**Proteome of human DLD-1 colorectal cancer cells after USP9X or USP7 inhibition for 30 min and 6 h**

DLD-1 colorectal cancer cells were treated with DMSO, the USP9X inhibitor WEHI-092 or the USP7 inhibitor FT671, each at 10 µM, for 30 minutes or 6 hours. Whole-cell proteomes were then measured by label-free mass spectrometry. USP9X and USP7 are deubiquitinases, enzymes that remove ubiquitin from their substrates and so spare them from proteasomal degradation. Blocking either enzyme should therefore lower the levels of the proteins it normally stabilises.

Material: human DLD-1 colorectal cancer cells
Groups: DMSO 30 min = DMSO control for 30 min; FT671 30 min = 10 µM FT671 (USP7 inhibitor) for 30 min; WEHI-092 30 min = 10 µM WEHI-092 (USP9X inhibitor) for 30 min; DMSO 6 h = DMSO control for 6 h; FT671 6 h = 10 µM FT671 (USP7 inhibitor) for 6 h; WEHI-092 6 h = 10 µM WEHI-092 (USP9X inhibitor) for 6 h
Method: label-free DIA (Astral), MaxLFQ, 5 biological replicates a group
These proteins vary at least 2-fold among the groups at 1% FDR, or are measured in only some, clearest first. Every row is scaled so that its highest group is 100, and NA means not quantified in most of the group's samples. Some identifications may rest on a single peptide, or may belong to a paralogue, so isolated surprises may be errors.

gene,name,DMSO 30 min,FT671 30 min,WEHI-092 30 min,DMSO 6 h,FT671 6 h,WEHI-092 6 h
CFAP97,Cilia- and flagella-associated protein 97,76,75,70,100,70,29
MT1E,Metallothionein-1E,27,24,34,55,38,100
PMM1,Phosphomannomutase 1,20,26,30,72,69,100
DONSON,Protein downstream neighbor of Son,31,29,37,56,42,100
PCLAF,PCNA-associated factor,30,37,37,86,53,100
L3MBTL2,Lethal(3)malignant brain tumor-like protein 2,83,99,79,100,21,99
EDRF1,Erythroid differentiation-related factor 1,45,19,40,54,45,100
ASCL2,Achaete-scute homolog 2,92,93,100,80,87,35
CDC42SE2,CDC42 small effector protein 2,24,30,31,39,38,100
CLSPN,Claspin,37,40,46,100,67,69
MT1X,Metallothionein-1X,24,25,28,74,33,100
CHMP4C,Charged multivesicular body protein 4c,69,72,72,100,71,32
RNF138,E3 ubiquitin-protein ligase RNF138,38,33,50,56,48,100
TCEAL4,Transcription elongation factor A protein-like 4,57,52,60,92,38,100
ID1,DNA-binding protein inhibitor ID-1,36,40,50,65,54,100
MDM2,E3 ubiquitin-protein ligase Mdm2,28,27,30,52,NA,100
CRY1,Cryptochrome-1,47,38,48,51,40,100
MAFF,Transcription factor MafF,45,48,47,70,63,100
ZFAND5,AN1-type zinc finger protein 5,46,63,57,100,81,90
DPH3,Diphthamide biosynthesis protein 3,31,38,53,70,80,100
SELENOS,Selenoprotein S,50,47,45,95,53,100
TNFRSF12A,Tumor necrosis factor receptor superfamily member 12A,42,39,37,100,62,55
HERPUD1,Homocysteine-responsive endoplasmic reticulum-resident ubiquitin-like domain member 1 protein,100,94,91,53,48,53
PPP1R35,Protein phosphatase 1 regulatory subunit 35,52,42,38,63,72,100
JUNB,Transcription factor JunB,45,44,52,83,75,100
KLHL20,Kelch-like protein 20,42,52,58,62,66,100
ZMYND19,Zinc finger MYND domain-containing protein 19,NA,35,47,76,64,100
HAPSTR1,HUWE1-associated protein modifying stress responses 1,36,NA,55,91,46,100
CEP55,Centrosomal protein of 55 kDa,70,85,75,100,77,40
EDF1,Endothelial differentiation-related factor 1,77,69,77,100,60,38
TRIB3,Tribbles homolog 3,100,99,98,36,79,52
TSPYL1,Testis-specific Y-encoded-like protein 1,49,46,51,79,45,100
PHLDA2,Pleckstrin homology-like domain family A member 2,51,44,46,74,82,100
PRELID3B,PRELI domain containing protein 3B,47,45,54,72,61,100
ZNF587,Zinc finger protein 587,37,45,48,40,43,100
SDC4,Syndecan-4,50,55,58,100,79,75
C4orf46,Renal cancer differentiation gene 1 protein,40,43,46,95,100,75
KCTD5,BTB/POZ domain-containing protein KCTD5,54,49,54,84,77,100
RNF6,E3 ubiquitin-protein ligase RNF6,47,44,52,61,49,100
FBXO46,F-box only protein 46,46,45,53,59,51,100
GDF15,Growth/differentiation factor 15,85,100,94,46,72,51
ESRRA,Steroid hormone receptor ERR1,44,43,47,67,51,100
IFRD2,Interferon-related developmental regulator 2,91,96,100,72,78,49
RLIM,E3 ubiquitin-protein ligase RLIM,51,45,54,62,64,100
SMAD3,Mothers against decapentaplegic homolog 3,100,76,90,71,85,49
OTUD5,OTU domain-containing protein 5,55,48,64,100,64,97
NFYB,Nuclear transcription factor Y subunit beta,64,62,69,100,54,44
FOSL2,Fos-related antigen 2,44,56,66,76,100,97
AKIRIN2,Akirin-2,48,65,54,92,56,100
ERF,ETS domain-containing transcription factor ERF,54,48,59,59,57,100
ENTR1,Endosome-associated-trafficking regulator 1,86,82,85,100,99,49
ETV3,ETS translocation variant 3,55,50,51,68,52,100
ATP5ME,"ATP synthase F(0) complex subunit e, mitochondrial",78,94,94,76,100,47
IFITM3,Interferon-induced transmembrane protein 3,48,51,55,67,73,100
EID2,EP300-interacting inhibitor of differentiation 2,46,59,68,100,78,92
CENPU,Centromere protein U,50,55,67,100,87,76
ZWINT,Outer kinetochore KNL1 complex subunit ZWINT,49,55,51,100,79,66
DTL,Denticleless protein homolog,54,49,50,78,100,72

MDM2, a classic USP7 substrate, was not detected after 6 h of FT671, and L3MBTL2 also fell sharply under that treatment. CEP55, a reported marker of USP9X inhibition, was at its lowest after 6 h of WEHI-092. Several stress- and growth-responsive proteins also differ between the two DMSO time points, including metallothioneins, JUNB and claspin, so treatments are best compared with the control from the same time point.